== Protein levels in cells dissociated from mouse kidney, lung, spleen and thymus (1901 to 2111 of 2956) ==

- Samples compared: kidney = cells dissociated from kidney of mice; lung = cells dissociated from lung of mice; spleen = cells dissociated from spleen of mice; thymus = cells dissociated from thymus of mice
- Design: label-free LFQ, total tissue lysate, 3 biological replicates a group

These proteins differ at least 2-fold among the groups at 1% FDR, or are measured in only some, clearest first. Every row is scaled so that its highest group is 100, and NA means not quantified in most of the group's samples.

- ADP-ribosylhydrolase ARH1 (Adprh)	kidney = NA, lung = 34, spleen = 61, thymus = 100
- Mitochondrial import receptor subunit TOM34 (Tomm34)	kidney = NA, lung = 27, spleen = 100, thymus = 69
- Lipase maturation factor 2 (Lmf2)	kidney = 79, lung = 100, spleen = 27, thymus = 45
- Lipid droplet-regulating VLDL assembly factor AUP1 (Aup1)	kidney = 84, lung = 100, spleen = 54, thymus = 25
- Tyrosine-protein phosphatase non-receptor type substrate 1 (Sirpa)	kidney = NA, lung = 100, spleen = 29, thymus = NA
- Cullin-2 (Cul2)	kidney = NA, lung = 17, spleen = 54, thymus = 100
- Sorting nexin-12 (Snx12)	kidney = 26, lung = 81, spleen = 90, thymus = 100
- Mitochondrial import receptor subunit TOM70 (Tomm70)	kidney = 100, lung = 74, spleen = 36, thymus = 52
- Transcriptional repressor p66 alpha (Gatad2a)	kidney = 28, lung = 100, spleen = NA, thymus = NA
- Small ribosomal subunit protein uS11m (Mrps11)	kidney = 100, lung = 26, spleen = 35, thymus = 23
- SLAM family member 5 (Cd84)	kidney = NA, lung = 100, spleen = 46, thymus = 36
- Vesicle-trafficking protein SEC22b (Sec22b)	kidney = 74, lung = 100, spleen = 47, thymus = 40
- Interferon-induced transmembrane protein 3 (Ifitm3)	kidney = NA, lung = 100, spleen = 31, thymus = NA
- Sterol O-acyltransferase 1 (Soat1)	kidney = NA, lung = 37, spleen = 21, thymus = 100
- F-BAR domain only protein 1 (Fcho1)	kidney = NA, lung = NA, spleen = 29, thymus = 100
- (E3-independent) E2 ubiquitin-conjugating enzyme UBE2O (Ube2o)	kidney = NA, lung = 100, spleen = 22, thymus = 26
- 5-formyltetrahydrofolate cyclo-ligase (Mthfs)	kidney = 100, lung = 39, spleen = 32, thymus = NA
- Neutrophil gelatinase-associated lipocalin (Lcn2)	kidney = NA, lung = 100, spleen = 30, thymus = NA
- Eukaryotic translation initiation factor 5 (Eif5)	kidney = NA, lung = 37, spleen = 93, thymus = 100
- Palmitoyl-protein thioesterase ABHD10, mitochondrial (Abhd10)	kidney = 100, lung = 50, spleen = NA, thymus = 20
- High affinity immunoglobulin epsilon receptor subunit gamma (Fcer1g)	kidney = NA, lung = 100, spleen = 28, thymus = NA
- Synaptojanin-2-binding protein (Synj2bp)	kidney = 100, lung = 77, spleen = 33, thymus = 69
- Serine/threonine-protein phosphatase 2A 65 kDa regulatory subunit A beta isoform (Ppp2r1b)	kidney = NA, lung = 25, spleen = 59, thymus = 100
- OCIA domain-containing protein 2 (Ociad2)	kidney = 28, lung = 100, spleen = NA, thymus = NA
- N-myc-interactor (Nmi)	kidney = NA, lung = 20, spleen = 100, thymus = 35
- STE20-like serine/threonine-protein kinase (Slk)	kidney = NA, lung = 77, spleen = 30, thymus = 100
- Signal peptidase complex catalytic subunit SEC11A (Sec11a)	kidney = 64, lung = 74, spleen = 100, thymus = 30
- DNA-directed RNA polymerase II subunit RPB2 (Polr2b)	kidney = NA, lung = 23, spleen = 72, thymus = 100
- Rho GDP-dissociation inhibitor 2 (Arhgdib)	kidney = NA, lung = 27, spleen = 100, thymus = 69
- Ras and Rab interactor 3 (Rin3)	kidney = NA, lung = NA, spleen = 100, thymus = 25
- Chromobox protein homolog 3 (Cbx3)	kidney = NA, lung = 37, spleen = 87, thymus = 100
- Dual specificity mitogen-activated protein kinase kinase 2 (Map2k2)	kidney = 26, lung = 37, spleen = 100, thymus = 44
- U6 snRNA-associated Sm-like protein LSm4 (Lsm4)	kidney = NA, lung = 25, spleen = 100, thymus = 99
- Aquaporin-1 (Aqp1)	kidney = 100, lung = 37, spleen = NA, thymus = NA
- DNA damage-binding protein 1 (Ddb1)	kidney = 41, lung = 41, spleen = 71, thymus = 100
- Bcl-2 homologous antagonist/killer (Bak1)	kidney = NA, lung = 28, spleen = 100, thymus = 43
- Alpha-1,3/1,6-mannosyltransferase ALG2 (Alg2)	kidney = 81, lung = 100, spleen = 45, thymus = 35
- FAD-linked sulfhydryl oxidase ALR (Gfer)	kidney = 100, lung = 79, spleen = 52, thymus = 34
- Craniofacial development protein 1 (Cfdp1)	kidney = NA, lung = 24, spleen = 67, thymus = 100
- Pyrroline-5-carboxylate reductase 2 (Pycr2)	kidney = 34, lung = 85, spleen = 55, thymus = 100
- Dolichyl-diphosphooligosaccharide--protein glycosyltransferase subunit STT3A (Stt3a)	kidney = 40, lung = 100, spleen = 50, thymus = 49
- DNA primase large subunit (Prim2)	kidney = NA, lung = NA, spleen = 23, thymus = 100
- CCA tRNA nucleotidyltransferase 1, mitochondrial (Trnt1)	kidney = 32, lung = 40, spleen = 100, thymus = 44
- AP-3 complex subunit beta-1 (Ap3b1)	kidney = 34, lung = 63, spleen = 81, thymus = 100
- Ribosome biogenesis protein WDR12 (Wdr12)	kidney = NA, lung = NA, spleen = 34, thymus = 100
- Pre-mRNA-splicing factor SPF27 (Bcas2)	kidney = NA, lung = 15, spleen = 100, thymus = 48
- Acyl-coenzyme A thioesterase THEM4 (Them4)	kidney = 100, lung = NA, spleen = 22, thymus = 27
- FACT complex subunit SSRP1 (Ssrp1)	kidney = NA, lung = NA, spleen = 32, thymus = 100
- Beta-arrestin-2 (Arrb2)	kidney = 16, lung = 44, spleen = 100, thymus = 64
- 7-methylguanosine phosphate-specific 5'-nucleotidase (Nt5c3b)	kidney = NA, lung = NA, spleen = 32, thymus = 100
- PDZ and LIM domain protein 1 (Pdlim1)	kidney = NA, lung = 79, spleen = 36, thymus = 100
- Aldehyde dehydrogenase family 16 member A1 (Aldh16a1)	kidney = NA, lung = 34, spleen = 100, thymus = 69
- CDP-diacylglycerol--inositol 3-phosphatidyltransferase (Cdipt)	kidney = 22, lung = 100, spleen = 37, thymus = 28
- Macrophage-expressed gene 1 protein (Mpeg1)	kidney = NA, lung = 100, spleen = 37, thymus = 11
- Putative E3 ubiquitin-protein ligase UBR7 (Ubr7)	kidney = NA, lung = NA, spleen = 31, thymus = 100
- Histone acetyltransferase type B catalytic subunit (Hat1)	kidney = NA, lung = NA, spleen = 36, thymus = 100
- Stromal cell-derived factor 2 (Sdf2)	kidney = 100, lung = 98, spleen = 55, thymus = 34
- Magnesium-dependent phosphatase 1 (Mdp1)	kidney = NA, lung = 36, spleen = 100, thymus = 98
- Tyrosine-protein phosphatase non-receptor type 7 (Ptpn7)	kidney = NA, lung = NA, spleen = 36, thymus = 100
- Large ribosomal subunit protein uL3m (Mrpl3)	kidney = 100, lung = 27, spleen = NA, thymus = 29
- NFU1 iron-sulfur cluster scaffold homolog, mitochondrial (Nfu1)	kidney = 100, lung = 81, spleen = 32, thymus = 29
- Retinol dehydrogenase 12 (Rdh12)	kidney = NA, lung = 35, spleen = 100, thymus = 19
- Twinfilin-1 (Twf1)	kidney = 48, lung = 100, spleen = 32, thymus = 51
- Replication protein A 14 kDa subunit (Rpa3)	kidney = NA, lung = NA, spleen = 38, thymus = 100
- Mitochondrial import inner membrane translocase subunit TIM16 (Pam16)	kidney = 100, lung = 36, spleen = 28, thymus = 32
- Glyceraldehyde-3-phosphate dehydrogenase (Gapdh)	kidney = 40, lung = 46, spleen = 86, thymus = 100
- Probable ATP-dependent RNA helicase DDX41 (Ddx41)	kidney = 100, lung = NA, spleen = 11, thymus = NA
- Phospholipid phosphatase 1 (Plpp1)	kidney = 27, lung = 100, spleen = NA, thymus = NA
- Cathepsin G (Ctsg)	kidney = NA, lung = 25, spleen = 100, thymus = NA
- Citrate synthase, mitochondrial (Cs)	kidney = 100, lung = 45, spleen = 54, thymus = 39
- Stromal membrane-associated protein 2 (Smap2)	kidney = NA, lung = 36, spleen = 100, thymus = 36
- DAZ-associated protein 1 (Dazap1)	kidney = NA, lung = 37, spleen = 100, thymus = 100
- RNA transcription, translation and transport factor protein (RTRAF)	kidney = NA, lung = 26, spleen = 100, thymus = 63
- Arginase-2, mitochondrial (Arg2)	kidney = 100, lung = 30, spleen = NA, thymus = NA
- Zinc finger protein ZPR1 (Zpr1)	kidney = NA, lung = 28, spleen = 100, thymus = 93
- Parathymosin (Ptms)	kidney = 40, lung = 35, spleen = 34, thymus = 100
- Cytoplasmic dynein 1 heavy chain 1 (Dync1h1)	kidney = 43, lung = 42, spleen = 90, thymus = 100
- Methylmalonyl-CoA epimerase, mitochondrial (Mcee)	kidney = 100, lung = 38, spleen = NA, thymus = NA
- V-type proton ATPase subunit H (Atp6v1h)	kidney = 100, lung = 38, spleen = 41, thymus = 28
- Glucosidase 2 subunit beta (Prkcsh)	kidney = 38, lung = 100, spleen = 36, thymus = 37
- Golgi-associated plant pathogenesis-related protein 1 (Glipr2)	kidney = NA, lung = 100, spleen = 26, thymus = NA
- Protein transport protein Sec61 subunit alpha isoform 1 (Sec61a1/Sec61a2)	kidney = 31, lung = 60, spleen = 100, thymus = 73
- Bis(5'-adenosyl)-triphosphatase enpp4 (Enpp4)	kidney = NA, lung = 100, spleen = 19, thymus = NA
- Ufm1-specific protease 2 (Ufsp2)	kidney = 100, lung = 81, spleen = 30, thymus = NA
- Lipoma-preferred partner homolog (Lpp)	kidney = NA, lung = 100, spleen = 28, thymus = 28
- Ubiquitin-like protein NEDD8 (Nedd8)	kidney = 70, lung = 18, spleen = 41, thymus = 100
- Golgi to ER traffic protein 4 homolog (Get4)	kidney = NA, lung = NA, spleen = 33, thymus = 100
- Iron-sulfur cluster transfer protein NUBPL (Nubpl)	kidney = 100, lung = 28, spleen = 20, thymus = NA
- DCN1-like protein 1 (Dcun1d1)	kidney = NA, lung = 30, spleen = 100, thymus = 93
- Large ribosomal subunit protein mL45 (Mrpl45)	kidney = 100, lung = NA, spleen = 33, thymus = 40
- Platelet-activating factor acetylhydrolase IB subunit alpha1 (Pafah1b3)	kidney = NA, lung = 39, spleen = 100, thymus = 85
- Golgi resident protein GCP60 (Acbd3)	kidney = 28, lung = 100, spleen = 65, thymus = 72
- T-lymphocyte surface antigen Ly-9 (Ly9)	kidney = NA, lung = NA, spleen = 100, thymus = 35
- Programmed cell death protein 5 (Pdcd5)	kidney = NA, lung = 31, spleen = 46, thymus = 100
- Protein-L-isoaspartate(D-aspartate) O-methyltransferase (Pcmt1)	kidney = 26, lung = 67, spleen = 76, thymus = 100
- Histidine--tRNA ligase, mitochondrial (Hars2)	kidney = 100, lung = NA, spleen = 34, thymus = 49
- Treacle protein (Tcof1)	kidney = 23, lung = 95, spleen = 80, thymus = 100
- Coatomer subunit epsilon (Cope)	kidney = 36, lung = 49, spleen = 82, thymus = 100
- 28 kDa heat- and acid-stable phosphoprotein (Pdap1)	kidney = NA, lung = 34, spleen = 82, thymus = 100
- Surfeit locus protein 4 (Surf4)	kidney = 48, lung = 100, spleen = 38, thymus = 47
- Protein HEXIM1 (Hexim1)	kidney = NA, lung = NA, spleen = 26, thymus = 100
- Protein RER1 (Rer1)	kidney = 38, lung = 100, spleen = 45, thymus = 43
- Ribonuclease H2 subunit A (Rnaseh2a)	kidney = NA, lung = NA, spleen = 36, thymus = 100
- Membrane-associated progesterone receptor component 2 (Pgrmc2)	kidney = 37, lung = 100, spleen = 42, thymus = 38
- Nuclear factor NF-kappa-B p105 subunit (Nfkb1)	kidney = NA, lung = 42, spleen = 100, thymus = 42
- AT-rich interactive domain-containing protein 1A (Arid1a)	kidney = NA, lung = 100, spleen = 46, thymus = 20
- Ras-related protein Rab-27A (Rab27a)	kidney = 36, lung = 100, spleen = 47, thymus = 65
- Epidermal growth factor receptor substrate 15 (Eps15)	kidney = NA, lung = 33, spleen = 90, thymus = 100
- Histone H2A type 2-C (H2ac20/Hist2h2aa1)	kidney = NA, lung = 100, spleen = 17, thymus = NA
- Large ribosomal subunit protein eL33 (Rpl35a)	kidney = 23, lung = 24, spleen = 81, thymus = 100
- DDB1- and CUL4-associated factor 8 (Dcaf8)	kidney = 32, lung = 43, spleen = 50, thymus = 100
- Peptidyl-prolyl cis-trans isomerase C (Ppic)	kidney = 100, lung = 34, spleen = NA, thymus = NA
- Large ribosomal subunit protein bL12m (Mrpl12)	kidney = 100, lung = 62, spleen = 36, thymus = 59
- Protein XRP2 (Rp2)	kidney = NA, lung = 100, spleen = 27, thymus = NA
- Microtubule-associated protein RP/EB family member 2 (Mapre2)	kidney = NA, lung = 100, spleen = 52, thymus = 22
- Serine/threonine-protein phosphatase 4 regulatory subunit 2 (Ppp4r2)	kidney = NA, lung = NA, spleen = 24, thymus = 100
- Nuclease EXOG, mitochondrial (Exog)	kidney = NA, lung = 100, spleen = 38, thymus = 52
- Enolase-phosphatase E1 (Enoph1)	kidney = NA, lung = 18, spleen = 100, thymus = 95
- Ran GTPase-activating protein 1 (Rangap1)	kidney = NA, lung = 31, spleen = 100, thymus = 90
- Microtubule-associated protein 4 (Map4)	kidney = NA, lung = 32, spleen = 77, thymus = 100
- Phosphatidylglycerophosphatase and protein-tyrosine phosphatase 1 (Ptpmt1)	kidney = 100, lung = 27, spleen = NA, thymus = NA
- FGFR1 oncogene partner 2 homolog (Fgfr1op2)	kidney = 100, lung = 59, spleen = 48, thymus = 31
- GTP-binding protein Rheb (Rheb)	kidney = NA, lung = 100, spleen = 26, thymus = NA
- Transducin beta-like protein 2 (Tbl2)	kidney = 100, lung = 84, spleen = 34, thymus = 70
- RUS family member 1 (Rusf1)	kidney = 63, lung = 100, spleen = 28, thymus = 28
- Vasodilator-stimulated phosphoprotein (Vasp)	kidney = NA, lung = 55, spleen = 100, thymus = 38
- Eukaryotic translation initiation factor 6 (Eif6)	kidney = NA, lung = 36, spleen = 66, thymus = 100
- E3 ubiquitin-protein ligase RING2 (Rnf2)	kidney = NA, lung = 18, spleen = 52, thymus = 100
- Pinin (Pnn)	kidney = NA, lung = 100, spleen = 46, thymus = 20
- Mini-chromosome maintenance complex-binding protein (Mcmbp)	kidney = NA, lung = NA, spleen = 38, thymus = 100
- UDP-glucose:glycoprotein glucosyltransferase 1 (Uggt1)	kidney = 30, lung = 100, spleen = 77, thymus = 73
- Acetyl-CoA acetyltransferase, cytosolic (Acat2)	kidney = 98, lung = 38, spleen = 40, thymus = 100
- Phosphoinositide 3-kinase adapter protein 1 (Pik3ap1)	kidney = NA, lung = 32, spleen = 100, thymus = NA
- Protein DDI1 homolog 2 (Ddi2)	kidney = 29, lung = 55, spleen = 100, thymus = 78
- Reticulon-3 (Rtn3)	kidney = 96, lung = 100, spleen = 44, thymus = 40
- Peroxiredoxin-4 (Prdx4)	kidney = 39, lung = 100, spleen = 39, thymus = 49
- Ras-related protein Rab-10 (Rab10)	kidney = 100, lung = 66, spleen = 64, thymus = 39
- NAD-dependent protein deacetylase sirtuin-1 (Sirt1)	kidney = NA, lung = NA, spleen = 32, thymus = 100
- Guanine nucleotide-exchange factor SEC12 (Preb)	kidney = 100, lung = 57, spleen = 54, thymus = 34
- Methylosome subunit pICln (Clns1a)	kidney = NA, lung = NA, spleen = 38, thymus = 100
- AP-1 complex subunit mu-1 (Ap1m1)	kidney = NA, lung = 42, spleen = 100, thymus = 59
- Disabled homolog 2 (Dab2)	kidney = 100, lung = 29, spleen = NA, thymus = NA
- Stromal cell-derived factor 2-like protein 1 (Sdf2l1)	kidney = 41, lung = 100, spleen = 49, thymus = 38
- T-cell receptor beta-1 chain C region (P01852)	kidney = NA, lung = NA, spleen = 32, thymus = 100
- TP53-regulated inhibitor of apoptosis 1 (Triap1)	kidney = NA, lung = 100, spleen = 42, thymus = 34
- Casein kinase II subunit beta (Csnk2b)	kidney = NA, lung = 25, spleen = 65, thymus = 100
- Charged multivesicular body protein 6 (Chmp6)	kidney = 72, lung = 100, spleen = 37, thymus = 24
- Adenosine 5'-monophosphoramidase HINT1 (Hint1)	kidney = 49, lung = 30, spleen = 53, thymus = 100
- Phospholipase B-like 1 (Plbd1)	kidney = NA, lung = 39, spleen = 100, thymus = NA
- Dedicator of cytokinesis protein 11 (Dock11)	kidney = NA, lung = NA, spleen = 100, thymus = 22
- Ras-related protein Rab-21 (Rab21)	kidney = 88, lung = 71, spleen = 100, thymus = 34
- E3 UFM1-protein ligase 1 (Ufl1)	kidney = 63, lung = 29, spleen = 100, thymus = 51
- Nuclear protein localization protein 4 homolog (Nploc4)	kidney = 32, lung = 97, spleen = 80, thymus = 100
- Brefeldin A-inhibited guanine nucleotide-exchange protein 2 (Arfgef2)	kidney = NA, lung = NA, spleen = 100, thymus = 27
- Integrin beta-1-binding protein 1 (Itgb1bp1)	kidney = NA, lung = NA, spleen = 21, thymus = 100
- Ras-related protein Rab-18 (Rab18)	kidney = 100, lung = 42, spleen = 54, thymus = 46
- Serine--tRNA ligase, mitochondrial (Sars2)	kidney = 100, lung = 47, spleen = 36, thymus = 44
- Ribosomal protein S6 kinase beta-1 (Rps6kb1)	kidney = NA, lung = NA, spleen = 28, thymus = 100
- Band 4.1-like protein 3 (Epb41l3)	kidney = 100, lung = 11, spleen = 11, thymus = NA
- COX assembly mitochondrial protein 2 homolog (Cmc2)	kidney = 72, lung = 92, spleen = 36, thymus = 100
- GTPase-activating protein and VPS9 domain-containing protein 1 (Gapvd1)	kidney = NA, lung = 35, spleen = 100, thymus = 92
- Phosphoglycerate mutase 1 (Pgam1)	kidney = 100, lung = 32, spleen = 92, thymus = 77
- Poly(A) polymerase alpha (Papola)	kidney = NA, lung = NA, spleen = 36, thymus = 100
- Transcription factor BTF3 (Btf3)	kidney = NA, lung = 34, spleen = 80, thymus = 100
- Leukocyte surface antigen CD47 (Cd47)	kidney = NA, lung = 100, spleen = 40, thymus = 81
- Proteasome subunit beta type-2 (Psmb2)	kidney = 31, lung = 55, spleen = 79, thymus = 100
- Transcription factor p65 (Rela)	kidney = NA, lung = 40, spleen = 100, thymus = 99
- Putative adenosylhomocysteinase 3 (Ahcyl2)	kidney = 100, lung = 45, spleen = 39, thymus = 54
- Transcription initiation factor IIB (Gtf2b)	kidney = NA, lung = NA, spleen = 44, thymus = 100
- Golgi SNAP receptor complex member 2 (Gosr2)	kidney = NA, lung = 100, spleen = 45, thymus = 35
- Phosphomannomutase 2 (Pmm2)	kidney = 36, lung = 96, spleen = 100, thymus = 80
- Large ribosomal subunit protein mL38 (Mrpl38)	kidney = 100, lung = 64, spleen = 40, thymus = 67
- Probable E3 ubiquitin-protein ligase IRF2BPL (Irf2bpl)	kidney = NA, lung = NA, spleen = 100, thymus = 31
- Ribonuclease T2-B (Rnaset2b/Rnaset2a)	kidney = 53, lung = 100, spleen = 39, thymus = 62
- RNA-binding protein Musashi homolog 2 (Msi2)	kidney = 39, lung = NA, spleen = 40, thymus = 100
- Ferric-chelate reductase 1 (FRRS1)	kidney = NA, lung = 100, spleen = 23, thymus = NA
- Mitochondrial adenyl nucleotide antiporter SLC25A25 (Slc25a25)	kidney = 100, lung = 30, spleen = NA, thymus = NA
- Protein sel-1 homolog 1 (Sel1l)	kidney = 82, lung = 100, spleen = 38, thymus = 52
- Acetyl-coenzyme A synthetase, cytoplasmic (Acss2)	kidney = 100, lung = 32, spleen = 57, thymus = 92
- S-phase kinase-associated protein 1 (Skp1)	kidney = 68, lung = 26, spleen = 55, thymus = 100
- Ankycorbin (Rai14)	kidney = NA, lung = 100, spleen = 38, thymus = 21
- Peptidyl-prolyl cis-trans isomerase A (Ppia)	kidney = 46, lung = 80, spleen = 89, thymus = 100
- Lipopolysaccharide-responsive and beige-like anchor protein (Lrba)	kidney = 100, lung = NA, spleen = 41, thymus = 25
- Glycolipid transfer protein (Gltp)	kidney = 66, lung = 25, spleen = 100, thymus = 90
- WAS/WASL-interacting protein family member 1 (Wipf1)	kidney = NA, lung = 36, spleen = 92, thymus = 100
- AP-3 complex subunit mu-1 (Ap3m1)	kidney = NA, lung = 33, spleen = 81, thymus = 100
- Protein IWS1 homolog (Iws1)	kidney = NA, lung = NA, spleen = 34, thymus = 100
- RuvB-like 2 (Ruvbl2)	kidney = NA, lung = 24, spleen = 69, thymus = 100
- Trafficking protein particle complex subunit 3 (Trappc3)	kidney = 37, lung = 53, spleen = 100, thymus = 47
- NADH dehydrogenase [ubiquinone] 1 alpha subcomplex assembly factor 2 (Ndufaf2)	kidney = 68, lung = 100, spleen = NA, thymus = 29
- Solute carrier family 22 member 21 (Slc22a21/Slc22a5)	kidney = 100, lung = NA, spleen = 14, thymus = NA
- Sec1 family domain-containing protein 1 (Scfd1)	kidney = 36, lung = 100, spleen = 72, thymus = 73
- Serine/threonine-protein kinase Nek7 (Nek7)	kidney = NA, lung = 34, spleen = 100, thymus = 81
- CAAX prenyl protease 1 homolog (Zmpste24)	kidney = 100, lung = 75, spleen = 37, thymus = 33
- Reticulocalbin-1 (Rcn1)	kidney = NA, lung = 100, spleen = 32, thymus = NA
- UBX domain-containing protein 7 (Ubxn7)	kidney = NA, lung = NA, spleen = 37, thymus = 100
- Integrin alpha-L (Itgal)	kidney = NA, lung = 39, spleen = 39, thymus = 100
- Dolichyl-diphosphooligosaccharide--protein glycosyltransferase subunit STT3B (Stt3b)	kidney = 88, lung = 43, spleen = 100, thymus = 66
- Large ribosomal subunit protein bL21m (Mrpl21)	kidney = 100, lung = 32, spleen = NA, thymus = 28
- Large ribosomal subunit protein mL64 (Gadd45gip1)	kidney = 100, lung = 47, spleen = 35, thymus = 43
- Cytosolic purine 5'-nucleotidase (Nt5c2)	kidney = 99, lung = 47, spleen = 41, thymus = 100
- Unconventional myosin-XVIIIa (Myo18a)	kidney = NA, lung = NA, spleen = 47, thymus = 100
- Dynamin-1-like protein (Dnm1l)	kidney = 39, lung = 42, spleen = 61, thymus = 100
- Lysosomal alpha-glucosidase (Gaa)	kidney = 72, lung = 100, spleen = 28, thymus = NA
- Clustered mitochondria protein homolog (Cluh)	kidney = 100, lung = NA, spleen = 37, thymus = 47
- Ribosomal protein S6 kinase alpha-3 (Rps6ka3)	kidney = NA, lung = 27, spleen = 72, thymus = 100
- Arsenite methyltransferase (As3mt)	kidney = 78, lung = 35, spleen = 54, thymus = 100
- Zinc finger X-chromosomal protein (Zfx)	kidney = NA, lung = 100, spleen = 27, thymus = NA
- Leucine zipper transcription factor-like protein 1 (Lztfl1)	kidney = NA, lung = NA, spleen = 38, thymus = 100
- Phosphatidylinositol 5-phosphate 4-kinase type-2 alpha (Pip4k2a)	kidney = NA, lung = 29, spleen = 86, thymus = 100
- Secretory carrier-associated membrane protein 2 (Scamp2)	kidney = 53, lung = 100, spleen = 30, thymus = NA